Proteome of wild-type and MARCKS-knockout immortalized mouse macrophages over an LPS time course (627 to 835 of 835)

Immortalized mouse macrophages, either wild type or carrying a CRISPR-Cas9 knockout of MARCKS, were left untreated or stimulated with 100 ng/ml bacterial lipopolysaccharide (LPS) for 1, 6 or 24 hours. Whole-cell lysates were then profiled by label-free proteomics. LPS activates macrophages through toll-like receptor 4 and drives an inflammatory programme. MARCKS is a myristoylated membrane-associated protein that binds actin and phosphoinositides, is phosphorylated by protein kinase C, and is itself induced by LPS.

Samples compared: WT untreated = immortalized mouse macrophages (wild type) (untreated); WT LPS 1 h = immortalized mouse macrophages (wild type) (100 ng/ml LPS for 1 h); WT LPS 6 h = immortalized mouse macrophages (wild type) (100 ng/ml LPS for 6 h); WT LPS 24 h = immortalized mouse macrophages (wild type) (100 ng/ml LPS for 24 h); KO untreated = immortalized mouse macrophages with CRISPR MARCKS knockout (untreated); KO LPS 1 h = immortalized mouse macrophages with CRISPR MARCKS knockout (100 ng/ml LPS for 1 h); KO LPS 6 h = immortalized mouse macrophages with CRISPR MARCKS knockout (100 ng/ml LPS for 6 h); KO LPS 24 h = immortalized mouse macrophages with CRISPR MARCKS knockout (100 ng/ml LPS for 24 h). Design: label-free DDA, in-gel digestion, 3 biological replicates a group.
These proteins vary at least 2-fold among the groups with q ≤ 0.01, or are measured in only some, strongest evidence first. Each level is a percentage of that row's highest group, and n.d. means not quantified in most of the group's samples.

| Gene | Protein id | Name | WT untreated | WT LPS 1 h | WT LPS 6 h | WT LPS 24 h | KO untreated | KO LPS 1 h | KO LPS 6 h | KO LPS 24 h |
| --- | --- | --- | --- | --- | --- | --- | --- | --- | --- | --- |
| Rnasel | Q05921 | 2-5A-dependent ribonuclease | n.d. | 75 | 35 | 31 | 90 | 100 | 41 | 37 |
| Pgm3 | Q9CYR6 | Phosphoacetylglucosamine mutase | 83 | 88 | 56 | 67 | 100 | 100 | 41 | 65 |
| Specc1 | Q5SXY1 | Cytospin-B | 79 | 99 | 72 | 55 | 78 | 100 | 47 | 43 |
| Pde4dip | Q80YT7 | Myomegalin | 76 | 100 | 61 | 43 | 87 | 93 | 48 | 57 |
| Ppp1r10 | Q80W00 | Serine/threonine-protein phosphatase 1 regulatory subunit 10 | 38 | 63 | 48 | 46 | 46 | 100 | 41 | 41 |
| Mrpl11 | Q9CQF0 | Large ribosomal subunit protein uL11m | 48 | 39 | 100 | 73 | 47 | 78 | 94 | 59 |
| Cltc | Q68FD5 | Clathrin heavy chain 1 | 81 | 87 | 48 | 55 | 100 | 87 | 57 | 56 |
| Tecpr1 | Q80VP0 | Tectonin beta-propeller repeat-containing protein 1 | 33 | 44 | 41 | 44 | 95 | 100 | 46 | 43 |
| U2af1 | Q9D883 | Splicing factor U2AF 35 kDa subunit | 100 | 43 | 66 | 72 | 82 | 42 | 68 | 79 |
| Exosc6 | Q8BTW3 | Exosome complex component MTR3 | 50 | 56 | 100 | 84 | 38 | 62 | 90 | 75 |
| Incenp | Q9WU62 | Inner centromere protein | 76 | 100 | 93 | 86 | 31 | 93 | 50 | 77 |
| Abca1 | P41233 | Phospholipid-transporting ATPase ABCA1 | 55 | 72 | 46 | 59 | 100 | 96 | 60 | 83 |
| Ifi35 | Q9D8C4 | Interferon-induced 35 kDa protein homolog | 48 | 36 | 57 | 89 | 49 | 41 | 88 | 100 |
| S100a4 | P07091 | Protein S100-A4 | 62 | 39 | 81 | 48 | 58 | 89 | 100 | 50 |
| Orc5 | Q9WUV0 | Origin recognition complex subunit 5 | 50 | 47 | 66 | 100 | 45 | 39 | 67 | 85 |
| Aar2 | Q9D2V5 | Protein AAR2 homolog | 52 | 53 | 84 | 100 | 39 | 46 | 86 | 64 |
| Timm13 | P62075 | Mitochondrial import inner membrane translocase subunit Tim13 | 62 | 38 | 86 | 100 | 49 | 67 | 83 | 85 |
| Mtnd5 | P03921 | NADH-ubiquinone oxidoreductase chain 5 | 58 | 72 | 37 | 43 | 100 | 82 | 60 | 38 |
| Fech | P22315 | Ferrochelatase, mitochondrial | 88 | 83 | 63 | 47 | 100 | 92 | 63 | 79 |
| Ptpn12 | P35831 | Tyrosine-protein phosphatase non-receptor type 12 | 80 | 77 | 46 | 59 | 100 | 87 | 56 | 65 |
| Snx9 | Q91VH2 | Sorting nexin-9 | 66 | 62 | 49 | 42 | 81 | 100 | 67 | 64 |
| Man1b1 | A2AJ15 | Endoplasmic reticulum mannosyl-oligosaccharide 1,2-alpha-mannosidase | 80 | 66 | 38 | 50 | 100 | 55 | 43 | 55 |
| Slfn9 | B1ARD6 | Schlafen family member 9 | 49 | 54 | 84 | 100 | 45 | 29 | 89 | 92 |
| Vps26c | O35075 | Vacuolar protein sorting-associated protein 26C | 95 | 87 | 46 | 47 | 100 | 81 | 61 | 39 |
| Tmed3 | Q78IS1 | Transmembrane emp24 domain-containing protein 3 | 82 | 100 | 65 | 32 | 99 | 79 | 81 | 49 |
| Q3TQI7 | Q3TQI7 | Splicing factor C9orf78 homolog | 30 | 94 | 91 | 64 | 31 | 83 | 99 | 100 |
| Gstm5 | P48774 | Glutathione S-transferase Mu 5 | 66 | 52 | 41 | 53 | 100 | 92 | 75 | 70 |
| Ugt1a7 | Q6ZQM8 | UDP-glucuronosyltransferase 1A7 | 95 | 63 | 54 | 46 | 91 | 100 | 66 | 42 |
| Cryz | P47199 | Quinone oxidoreductase | 83 | 100 | 42 | 48 | 94 | 82 | 63 | 45 |
| Rab31 | Q921E2 | Ras-related protein Rab-31 | 100 | 73 | 48 | 37 | 85 | 64 | 77 | 48 |
| Ahctf1 | Q8CJF7 | Protein ELYS | 53 | 39 | 74 | 95 | 36 | 29 | 77 | 100 |
| Tjp2 | Q9Z0U1 | Tight junction protein 2 | 50 | 42 | 46 | 73 | 39 | 74 | 43 | 100 |
| Setd6 | Q9CWY3 | N-lysine methyltransferase SETD6 | 97 | 66 | 42 | 39 | 100 | 60 | 51 | 50 |
| Ptdss1 | Q99LH2 | Phosphatidylserine synthase 1 | 71 | 99 | 51 | 39 | 100 | 94 | 66 | 64 |
| Camk1d | Q8BW96 | Calcium/calmodulin-dependent protein kinase type 1D | 100 | 87 | 51 | 44 | 87 | 83 | 48 | 43 |
| Fcgr1 | P26151 | High affinity immunoglobulin gamma Fc receptor I | 49 | 57 | 53 | 75 | 70 | 69 | 64 | 100 |
| Mgat4b | Q812F8 | Alpha-1,3-mannosyl-glycoprotein 4-beta-N-acetylglucosaminyltransferase B | 35 | 100 | 70 | 63 | 91 | 92 | 78 | 62 |
| Dtymk | P97930 | Thymidylate kinase | 100 | 59 | 90 | 81 | 75 | 41 | 86 | 61 |
| Cers2 | Q924Z4 | Ceramide synthase 2 | 77 | 80 | 45 | 52 | 100 | 99 | 68 | 64 |
| Srfbp1 | Q9CZ91 | Serum response factor-binding protein 1 | 55 | 65 | 100 | 82 | 45 | 63 | 92 | 85 |
| Acot8 | P58137 | Acyl-coenzyme A thioesterase 8 | 71 | 81 | 41 | 31 | 100 | 79 | 48 | 53 |
| Pik3r6 | Q3U6Q4 | Phosphoinositide 3-kinase regulatory subunit 6 | 49 | 76 | 52 | 85 | 56 | 72 | 33 | 100 |
| Ppp2r1b | Q7TNP2 | Serine/threonine-protein phosphatase 2A 65 kDa regulatory subunit A beta isoform | 64 | 57 | 74 | 91 | 51 | 46 | 71 | 100 |
| Trmt112 | Q9DCG9 | Multifunctional methyltransferase subunit TRM112-like protein | 56 | 48 | 80 | 76 | 57 | 54 | 100 | 71 |
| Junb | P09450 | Transcription factor JunB | 44 | 88 | 84 | 80 | 34 | 100 | 83 | 65 |
| Ptpmt1 | Q66GT5 | Phosphatidylglycerophosphatase and protein-tyrosine phosphatase 1 | 100 | 73 | 39 | 37 | 69 | 58 | 56 | 35 |
| Dynlrb1 | P62627 | Dynein light chain roadblock-type 1 | 69 | 41 | 100 | 99 | 72 | 74 | 99 | 88 |
| Pfkl | P12382 | ATP-dependent 6-phosphofructokinase, liver type | 68 | 80 | 38 | 58 | 100 | 91 | 53 | 57 |
| Selenoh | Q3UQA7 | Selenoprotein H | 82 | 80 | 45 | 48 | 100 | 93 | 62 | 58 |
| Slc25a20 | Q9Z2Z6 | Mitochondrial carnitine/acylcarnitine carrier protein | 73 | 73 | 54 | 46 | 100 | 99 | 29 | 32 |
| Ndufb11 | O09111 | NADH dehydrogenase [ubiquinone] 1 beta subcomplex subunit 11, mitochondrial | 100 | 98 | 46 | 50 | 99 | 67 | 56 | 56 |
| Brd2 | Q7JJ13 | Bromodomain-containing protein 2 | 45 | 35 | 100 | 64 | 32 | 37 | 56 | 51 |
| Acap2 | Q6ZQK5 | Arf-GAP with coiled-coil, ANK repeat and PH domain-containing protein 2 | 80 | 73 | 40 | 42 | 100 | 100 | 50 | 44 |
| Lyplal1 | Q3UFF7 | Lysophospholipase-like protein 1 | 75 | 49 | 36 | 40 | 100 | 76 | 45 | 47 |
| Tlr7 | P58681 | Toll-like receptor 7 | 65 | 84 | 66 | 49 | 96 | 100 | 76 | 53 |
| Ly9 | Q01965 | T-lymphocyte surface antigen Ly-9 | 52 | 44 | 69 | 94 | 48 | 56 | 71 | 100 |
| Sh3kbp1 | Q8R550 | SH3 domain-containing kinase-binding protein 1 | 61 | 76 | 62 | 33 | 77 | 100 | 63 | 58 |
| Hmgb2 | P30681 | High mobility group protein B2 | 57 | 58 | 100 | 68 | 47 | 53 | 78 | 56 |
| Nme4 | Q9WV84 | Nucleoside diphosphate kinase, mitochondrial | 85 | 76 | 55 | 39 | 100 | 70 | 39 | 46 |
| Dck | P43346 | Deoxycytidine kinase | 63 | 64 | 86 | 79 | 55 | 49 | 100 | 90 |
| Pfdn6 | Q03958 | Prefoldin subunit 6 | 57 | 35 | 83 | 100 | 66 | 63 | 84 | 73 |
| Cryl1 | Q99KP3 | Lambda-crystallin homolog | 96 | 96 | 38 | 39 | 100 | 97 | 98 | 30 |
| Hm13 | Q9D8V0 | Signal peptide peptidase | 73 | 74 | 39 | 49 | 100 | 81 | 56 | 66 |
| Mapk9 | Q9WTU6 | Mitogen-activated protein kinase 9 | 74 | 83 | 49 | 46 | 96 | 100 | 67 | 44 |
| Diaph2 | O70566 | Protein diaphanous homolog 2 | 40 | 48 | 43 | 58 | 82 | 100 | 54 | 86 |
| Hmgcr | Q01237 | 3-hydroxy-3-methylglutaryl-coenzyme A reductase | 89 | 86 | 52 | n.d. | 60 | 100 | 34 | 43 |
| Ldlr | P35951 | Low-density lipoprotein receptor | 58 | 54 | 100 | 65 | 45 | 50 | 78 | 67 |
| Hddc2 | Q3SXD3 | 5'-deoxynucleotidase HDDC2 | 65 | 40 | 92 | 78 | 40 | 31 | 100 | 68 |
| Rwdd4 | Q9CPR1 | RWD domain-containing protein 4 | 44 | 47 | 100 | 96 | 62 | 60 | 94 | 93 |
| Slc16a10 | Q3U9N9 | Monocarboxylate transporter 10 | 73 | 64 | 70 | 98 | 65 | 36 | 74 | 100 |
| Ap2m1 | P84091 | AP-2 complex subunit mu | 74 | 90 | 43 | 45 | 98 | 100 | 65 | 53 |
| Ehbp1l1 | Q99MS7 | EH domain-binding protein 1-like protein 1 | 39 | 46 | 76 | 86 | 44 | 62 | 79 | 100 |
| Dnajc21 | E9Q8D0 | DnaJ homolog subfamily C member 21 | 46 | 44 | 77 | 100 | 43 | 67 | 70 | 87 |
| Irf5 | P56477 | Interferon regulatory factor 5 | 100 | 90 | 36 | 52 | 92 | 94 | 56 | 61 |
| Glrx | Q9QUH0 | Glutaredoxin-1 | 63 | 53 | 49 | 98 | 70 | 78 | 76 | 100 |
| Sel1l | Q9Z2G6 | Protein sel-1 homolog 1 | 100 | 68 | 43 | 58 | 91 | 79 | 47 | 62 |
| Necap2 | Q9D1J1 | Adaptin ear-binding coat-associated protein 2 | 95 | 81 | 57 | 48 | 100 | 87 | 74 | 56 |
| Ppox | P51175 | Protoporphyrinogen oxidase | 40 | n.d. | 34 | 61 | 100 | 82 | 70 | 39 |
| Reps1 | O54916 | RalBP1-associated Eps domain-containing protein 1 | 35 | 37 | 100 | 68 | 35 | 42 | 79 | 54 |
| Rif1 | Q6PR54 | Telomere-associated protein RIF1 | 61 | 58 | 100 | 87 | 44 | 56 | 82 | 94 |
| Strada | Q3UUJ4 | STE20-related kinase adapter protein alpha | 73 | 71 | 52 | 48 | 100 | 69 | 50 | 43 |
| Pacs1 | Q8K212 | Phosphofurin acidic cluster sorting protein 1 | 100 | 94 | 64 | 33 | 52 | 81 | 84 | 44 |
| Tra2a | Q6PFR5 | Transformer-2 protein homolog alpha | 61 | 57 | 100 | 75 | 55 | 47 | 78 | 84 |
| Utp23 | Q9CX11 | rRNA-processing protein UTP23 homolog | 35 | 44 | 74 | 94 | 35 | 37 | 56 | 100 |
| Abi3 | Q8BYZ1 | ABI gene family member 3 | 63 | 70 | 45 | 42 | 100 | 95 | 51 | 52 |
| Ap3m1 | Q9JKC8 | AP-3 complex subunit mu-1 | 75 | 79 | 41 | 42 | 96 | 100 | 51 | 48 |
| Smcr8 | Q3UMB5 | Guanine nucleotide exchange protein SMCR8 | 48 | 47 | 86 | 93 | 52 | 82 | 86 | 100 |
| Mad2l1 | Q9Z1B5 | Mitotic spindle assembly checkpoint protein MAD2A | 68 | 77 | 100 | 86 | 50 | 56 | 94 | 75 |
| Pigu | Q8K358 | GPI-anchor transamidase component PIGU | 45 | 80 | 90 | 93 | 57 | 70 | 87 | 100 |
| Mcl1 | P97287 | Induced myeloid leukemia cell differentiation protein Mcl-1 homolog | 76 | 73 | 78 | 48 | 75 | 93 | 100 | 55 |
| Rab5b | P61021 | Ras-related protein Rab-5B | 85 | 80 | 50 | 54 | 100 | 100 | 60 | 37 |
| Fdx1 | P46656 | Adrenodoxin, mitochondrial | 45 | 36 | 95 | 89 | 33 | 71 | 100 | 73 |
| Vps16 | Q920Q4 | Vacuolar protein sorting-associated protein 16 homolog | 65 | 71 | 45 | 60 | 100 | 100 | 81 | 60 |
| Dbi | P31786 | Acyl-CoA-binding protein | 56 | 46 | 85 | 67 | 52 | 70 | 100 | 55 |
| Cln5 | Q3UMW8 | Bis(monoacylglycero)phosphate synthase CLN5 | 41 | 61 | 41 | 50 | 100 | 94 | 65 | 60 |
| Pbdc1 | Q9D0B6 | Protein PBDC1 | 57 | 54 | 90 | 95 | 50 | 49 | 97 | 100 |
| Rnf114 | Q9ET26 | E3 ubiquitin-protein ligase RNF114 | 48 | 58 | 97 | 78 | 71 | 57 | 100 | 92 |
| Ppp5c | Q60676 | Serine/threonine-protein phosphatase 5 | 61 | 49 | 74 | 100 | 63 | 49 | 87 | 92 |
| Dcun1d5 | Q9CXV9 | DCN1-like protein 5 | 62 | 53 | 100 | 87 | 62 | 47 | 93 | 78 |
| Eloc | P83940 | Elongin-C | 58 | 48 | 87 | 88 | 62 | 51 | 100 | 80 |
| Ndufs7 | Q9DC70 | NADH dehydrogenase [ubiquinone] iron-sulfur protein 7, mitochondrial | 86 | 80 | 58 | 49 | 100 | 75 | 71 | 62 |
| Brap | Q99MP8 | BRCA1-associated protein | 55 | 48 | 81 | 86 | 69 | 61 | 100 | 75 |
| Nup58 | Q8R332 | Nucleoporin p58/p45 | 66 | 59 | 93 | 87 | 57 | 49 | 100 | 94 |
| Lancl2 | Q9JJK2 | LanC-like protein 2 | 57 | 47 | 75 | 71 | 38 | 59 | 100 | 97 |
| Znf622 | Q91VY9 | Cytoplasmic 60S subunit biogenesis factor ZNF622 | 75 | 82 | 100 | 65 | 81 | 43 | 87 | 84 |
| Emc1 | Q8C7X2 | ER membrane protein complex subunit 1 | 89 | 96 | 50 | 57 | 100 | 83 | 64 | 57 |
| Tomm6 | Q9CQN3 | Mitochondrial import receptor subunit TOM6 homolog | 46 | 41 | 83 | 100 | 59 | 75 | 99 | 85 |
| Hdhd5 | Q91WM2 | Haloacid dehalogenase-like hydrolase domain-containing 5 | 100 | 90 | 63 | 43 | 91 | 70 | 75 | 54 |
| Glg1 | Q61543 | Golgi apparatus protein 1 | 91 | 91 | 77 | 46 | 97 | 100 | 78 | 63 |
| Ccdc86 | Q9JJ89 | Coiled-coil domain-containing protein 86 | 54 | 52 | 100 | 67 | 45 | 52 | 80 | 79 |
| Ntmt1 | Q8R2U4 | N-terminal Xaa-Pro-Lys N-methyltransferase 1 | 70 | 51 | 83 | 100 | 46 | 56 | 90 | 87 |
| Cdk7 | Q03147 | Cyclin-dependent kinase 7 | 78 | 66 | 97 | 100 | 48 | 63 | 88 | 91 |
| Ngdn | Q9DB96 | Neuroguidin | 54 | 40 | 86 | 100 | 38 | 53 | 73 | 84 |
| Galnt2 | Q6PB93 | Polypeptide N-acetylgalactosaminyltransferase 2 | 99 | 90 | 53 | 60 | 100 | 100 | 43 | 66 |
| Trpc4ap | Q9JLV2 | Short transient receptor potential channel 4-associated protein | 72 | 67 | 100 | 86 | 41 | 73 | 97 | 81 |
| Elp2 | Q91WG4 | Elongator complex protein 2 | 70 | 79 | 36 | 44 | 79 | 100 | 45 | 69 |
| Clasp1 | Q80TV8 | CLIP-associating protein 1 | 61 | 37 | 100 | 62 | 38 | 42 | 94 | 85 |
| Hnrnph2 | P70333 | Heterogeneous nuclear ribonucleoprotein H2 | 91 | 100 | 44 | 54 | 99 | 53 | 51 | 45 |
| Znf207 | Q9JMD0 | BUB3-interacting and GLEBS motif-containing protein ZNF207 | 41 | 47 | 100 | 74 | 38 | 67 | 85 | 84 |
| Rragc | Q99K70 | Ras-related GTP-binding protein C | 74 | 76 | 52 | 51 | 100 | 89 | 50 | 59 |
| Kri1 | Q8VDQ9 | Protein KRI1 homolog | 41 | 53 | 100 | 74 | 37 | 92 | 76 | 90 |
| Dnajc3 | Q91YW3 | DnaJ homolog subfamily C member 3 | 100 | 96 | 97 | 40 | 93 | 79 | 99 | 36 |
| Slc12a6 | Q924N4 | Solute carrier family 12 member 6 | 69 | 80 | 57 | 39 | 100 | 100 | 68 | 51 |
| Arl8a | Q8VEH3 | ADP-ribosylation factor-like protein 8A | 72 | 79 | 56 | 50 | 85 | 100 | 60 | 64 |
| Rab11fip1 | Q9D620 | Rab11 family-interacting protein 1 | 39 | 47 | 100 | 94 | 63 | 53 | 89 | 100 |
| Phax | Q9JJT9 | Phosphorylated adapter RNA export protein | 63 | 60 | 91 | 82 | 64 | 49 | 75 | 100 |
| Golga7 | Q91W53 | Golgin subfamily A member 7 | 60 | 56 | 82 | 86 | 43 | 52 | 100 | 76 |
| Ccdc25 | Q78PG9 | Coiled-coil domain-containing protein 25 | 78 | 100 | 88 | 66 | 96 | 78 | 44 | 61 |
| Carnmt1 | Q80UY1 | Carnosine N-methyltransferase | 81 | 71 | 82 | 92 | 45 | 59 | 49 | 100 |
| Tnfaip8l2 | Q9D8Y7 | Tumor necrosis factor alpha-induced protein 8-like protein 2 | 94 | 81 | 56 | 39 | 100 | 55 | 60 | 41 |
| Xrcc5 | P27641 | X-ray repair cross-complementing protein 5 | 70 | 98 | 39 | n.d. | 100 | 53 | n.d. | 62 |
| Cycs | P62897 | Cytochrome c, somatic | 63 | 45 | 82 | 100 | 58 | 78 | 77 | 78 |
| Bola1 | Q9D8S9 | BolA-like protein 1 | 59 | 48 | 89 | 100 | 57 | 70 | 92 | 85 |
| Mtnd4 | P03911 | NADH-ubiquinone oxidoreductase chain 4 | 90 | 75 | 43 | 59 | 100 | 98 | 73 | 57 |
| Napsa | O09043 | Napsin-A | 74 | 96 | 53 | 54 | 87 | 100 | 50 | 46 |
| Exoc5 | Q3TPX4 | Exocyst complex component 5 | 76 | 100 | 54 | 86 | 92 | 36 | 69 | 58 |
| Anapc2 | Q8BZQ7 | Anaphase-promoting complex subunit 2 | 67 | 43 | 82 | 56 | 54 | 45 | 100 | 71 |
| Ndufaf5 | A2APY7 | Arginine-hydroxylase NDUFAF5, mitochondrial | 92 | 100 | 50 | 57 | 98 | 81 | 56 | 62 |
| Capza2 | P47754 | F-actin-capping protein subunit alpha-2 | 90 | 77 | 49 | 58 | 100 | 100 | 59 | 63 |
| Nherf1 | P70441 | Na(+)/H(+) exchange regulatory cofactor NHE-RF1 | 82 | 96 | 60 | 54 | 100 | 58 | 42 | 56 |
| Pcyox1 | Q9CQF9 | Prenylcysteine oxidase 1 | 83 | 59 | 43 | 48 | 100 | 81 | 51 | 45 |
| Cr1l | Q64735 | Complement component receptor 1-like protein | 40 | 57 | 100 | 76 | 48 | 51 | 83 | n.d. |
| Trir | Q9D735 | Telomerase RNA component interacting RNase | 83 | 38 | 100 | 87 | 70 | 63 | 98 | 76 |
| Echdc1 | Q9D9V3 | Ethylmalonyl-CoA decarboxylase | 99 | 100 | 46 | 44 | 78 | 77 | 79 | 41 |
| Paat | Q9D2Q3 | ATPase PAAT | 64 | 82 | 73 | 59 | 100 | 77 | 56 | 38 |
| Ubl7 | Q91W67 | Ubiquitin-like protein 7 | 50 | 54 | 100 | 77 | 47 | 49 | 77 | 72 |
| Tmlhe | Q91ZE0 | Trimethyllysine dioxygenase, mitochondrial | 84 | 59 | 41 | 45 | 100 | 59 | 47 | 46 |
| Ripk3 | Q9QZL0 | Receptor-interacting serine/threonine-protein kinase 3 | 100 | 39 | 71 | 83 | n.d. | n.d. | n.d. | n.d. |
| Chd1l | Q9CXF7 | Chromodomain-helicase-DNA-binding protein 1-like | 44 | 65 | 78 | 100 | 51 | 46 | 68 | 81 |
| Bckdha | P50136 | 2-oxoisovalerate dehydrogenase subunit alpha, mitochondrial | 88 | 57 | 90 | 41 | 100 | 63 | 62 | 42 |
| Iah1 | Q9DB29 | Isoamyl acetate-hydrolyzing esterase 1 homolog | 87 | 75 | 48 | 61 | 100 | 85 | 67 | 58 |
| Acyp1 | P56376 | Acylphosphatase-1 | 100 | 72 | 61 | 61 | 91 | 89 | 81 | 49 |
| Creb1 | Q01147 | Cyclic AMP-responsive element-binding protein 1 | 53 | 59 | 91 | 100 | 52 | 49 | 78 | 83 |
| Slc12a9 | Q99MR3 | Solute carrier family 12 member 9 | 89 | 100 | 52 | 50 | 91 | 94 | 56 | 50 |
| Mtco1 | P00397 | Cytochrome c oxidase subunit 1 | 85 | 76 | 59 | 46 | 100 | 86 | 65 | 59 |
| Oma1 | Q9D8H7 | Metalloendopeptidase OMA1, mitochondrial | 100 | 66 | 42 | 59 | 95 | 76 | 54 | 65 |
| Qtrt1 | Q9JMA2 | Queuine tRNA-ribosyltransferase catalytic subunit 1 | 64 | 48 | 96 | 100 | 76 | 45 | 85 | 82 |
| Rrp1 | P56183 | Ribosomal RNA processing protein 1 homolog A | 48 | 58 | 76 | 76 | 56 | 67 | 90 | 100 |
| Ndufv2 | Q9D6J6 | NADH dehydrogenase [ubiquinone] flavoprotein 2, mitochondrial | 56 | 58 | 47 | 50 | 64 | 100 | 59 | 47 |
| Cetn2 | Q9R1K9 | Centrin-2 | 49 | 40 | 74 | 70 | 46 | 42 | 100 | 64 |
| Lmnb2 | P21619 | Lamin-B2 | 88 | 98 | 67 | 58 | 100 | 97 | 63 | 49 |
| Dglucy | Q8BH86 | D-glutamate cyclase, mitochondrial | 59 | 85 | 59 | 48 | 100 | 93 | 71 | 62 |
| Rtp4 | Q9ER80 | Receptor-transporting protein 4 | n.d. | n.d. | n.d. | 40 | n.d. | n.d. | 100 | 67 |
| Nup88 | Q8CEC0 | Nuclear pore complex protein Nup88 | 75 | 50 | 82 | 100 | 66 | 47 | 99 | 95 |
| Ccdc12 | Q8R344 | Coiled-coil domain-containing protein 12 | 41 | 63 | 90 | 83 | 59 | 60 | 100 | 52 |
| Nudt19 | P11930 | Acyl-coenzyme A diphosphatase NUDT19 | 100 | 78 | 50 | 53 | 84 | 50 | 53 | 53 |
| Vrk3 | Q8K3G5 | Serine/threonine-protein kinase VRK3 | 100 | 100 | 51 | 62 | 84 | 99 | 74 | 44 |
| Gabpa | Q00422 | GA-binding protein alpha chain | 82 | 99 | 100 | 85 | 67 | 45 | 85 | 89 |
| Eny2 | Q9JIX0 | Transcription and mRNA export factor ENY2 | 64 | 55 | 100 | 88 | 47 | 68 | 97 | 75 |
| Smarce1 | O54941 | SWI/SNF-related matrix-associated actin-dependent regulator of chromatin subfamily E member 1 | 51 | 67 | 100 | 78 | 51 | 47 | 71 | 68 |
| Mpv17 | P19258 | Mitochondrial inner membrane protein Mpv17 | 94 | 69 | 56 | 43 | 90 | 100 | 58 | 50 |
| Lsm5 | P62322 | U6 snRNA-associated Sm-like protein LSm5 | 56 | 42 | 76 | 80 | 53 | 56 | 100 | 83 |
| Arfgef1 | G3X9K3 | Brefeldin A-inhibited guanine nucleotide-exchange protein 1 | 85 | 100 | 41 | 68 | 78 | 98 | 44 | 61 |
| Calm2 | P0DP27 | Calmodulin-2 | 68 | 45 | 99 | 90 | 68 | 76 | 100 | 79 |
| Wnk1 | P83741 | Serine/threonine-protein kinase WNK1 | 79 | 93 | 77 | 64 | 100 | 92 | 48 | 63 |
| Phf5a | P83870 | PHD finger-like domain-containing protein 5A | 45 | 58 | 100 | 82 | 58 | 47 | 95 | 75 |
| Eps15l1 | Q60902 | Epidermal growth factor receptor substrate 15-like 1 | 92 | 85 | 80 | 78 | 43 | 100 | 83 | 84 |
| Morc3 | F7BJB9 | MORC family CW-type zinc finger protein 3 | 75 | 43 | 54 | 64 | 100 | 91 | 65 | 88 |
| Usp15 | Q8R5H1 | Ubiquitin carboxyl-terminal hydrolase 15 | 52 | 77 | 100 | 88 | 47 | 66 | 89 | 91 |
| Rpl30 | P62889 | Large ribosomal subunit protein eL30 | 99 | 100 | 63 | 56 | 94 | 85 | 46 | 55 |
| Ubfd1 | Q78JW9 | Ubiquitin domain-containing protein UBFD1 | 80 | 51 | 88 | 100 | 57 | 45 | 74 | 77 |
| Get4 | Q9D1H7 | Golgi to ER traffic protein 4 homolog | 65 | 48 | 78 | 83 | 64 | 52 | 82 | 100 |
| Ttc1 | Q91Z38 | Tetratricopeptide repeat protein 1 | 44 | 42 | 93 | 74 | 53 | 69 | 100 | 75 |
| Prp4k | Q61136 | Serine/threonine-protein kinase PRP4 homolog | 60 | 59 | 93 | 88 | 65 | 43 | 59 | 100 |
| Ccndbp1 | Q3TVC7 | Cyclin-D1-binding protein 1 | 100 | 67 | 44 | 66 | 70 | 74 | 52 | 60 |
| Abcc1 | O35379 | Multidrug resistance-associated protein 1 | 50 | 56 | 49 | 65 | 100 | 78 | 53 | 80 |
| Wbp2 | P97765 | WW domain-binding protein 2 | 46 | 66 | 100 | 83 | 65 | 60 | 96 | 78 |
| Nop16 | Q9CPT5 | Nucleolar protein 16 | 48 | 60 | 93 | 100 | 53 | 92 | 93 | 78 |
| Lamtor1 | Q9CQ22 | Ragulator complex protein LAMTOR1 | 87 | 76 | 57 | 47 | 87 | 100 | 79 | 67 |
| Eed | Q921E6 | Polycomb protein EED | 89 | 79 | 83 | 91 | 47 | 78 | 73 | 100 |
| Brcc3 | P46737 | Lys-63-specific deubiquitinase BRCC36 | 62 | 62 | 47 | 52 | 78 | 100 | 47 | 64 |
| Snx10 | Q9CWT3 | Sorting nexin-10 | n.d. | 82 | 77 | 44 | 100 | 46 | 71 | 56 |
| Usp19 | Q3UJD6 | Ubiquitin carboxyl-terminal hydrolase 19 | 87 | 96 | 78 | 46 | 98 | 100 | 86 | 71 |
| Mrps6 | P58064 | Small ribosomal subunit protein bS6m | 47 | 52 | 75 | 82 | 58 | 53 | 100 | 68 |
| Mcm3ap | Q9WUU9 | Germinal-center associated nuclear protein | 100 | 59 | 47 | 67 | 74 | 87 | 58 | 61 |
| Fadd | Q61160 | FAS-associated death domain protein | 84 | 84 | 68 | 67 | 100 | 64 | 48 | 68 |
| Pdap1 | Q3UHX2 | 28 kDa heat- and acid-stable phosphoprotein | 48 | 55 | 100 | 87 | 57 | 58 | 77 | 72 |
| Slc7a6os | Q7TPE5 | Probable RNA polymerase II nuclear localization protein SLC7A6OS | 68 | 49 | 74 | 100 | 49 | 58 | 85 | 98 |
| Necap1 | Q9CR95 | Adaptin ear-binding coat-associated protein 1 | 48 | 72 | 93 | 89 | 70 | 54 | 100 | 97 |
| Lims1 | Q99JW4 | LIM and senescent cell antigen-like-containing domain protein 1 | 50 | 73 | 87 | 69 | 63 | 65 | 100 | 71 |
| Mbd3 | Q9Z2D8 | Methyl-CpG-binding domain protein 3 | 100 | 54 | 77 | 83 | 78 | 48 | 82 | 94 |
| H2ac21 | Q64522 | Histone H2A type 2-B | 96 | 49 | 67 | 100 | 60 | 73 | 83 | 88 |
| Orc4 | O88708 | Origin recognition complex subunit 4 | 71 | 68 | 100 | 94 | 47 | 81 | 98 | 94 |
| Mavs | Q8VCF0 | Mitochondrial antiviral-signaling protein | 78 | 78 | 48 | 57 | 100 | 75 | 63 | 54 |
| Cgas | Q8C6L5 | Cyclic GMP-AMP synthase | 61 | 56 | 95 | 83 | 57 | 49 | 89 | 100 |
| Pcyt1a | P49586 | Choline-phosphate cytidylyltransferase A | 60 | 74 | 53 | 48 | 100 | 81 | 55 | 55 |
| Tbc1d9b | Q5SVR0 | TBC1 domain family member 9B | 66 | 95 | 86 | 71 | 100 | 89 | 49 | 86 |
| Cd9 | P40240 | CD9 antigen | 78 | 64 | 100 | 53 | n.d. | n.d. | n.d. | n.d. |
| Marco | Q60754 | Macrophage receptor MARCO | n.d. | n.d. | n.d. | 64 | n.d. | n.d. | n.d. | 100 |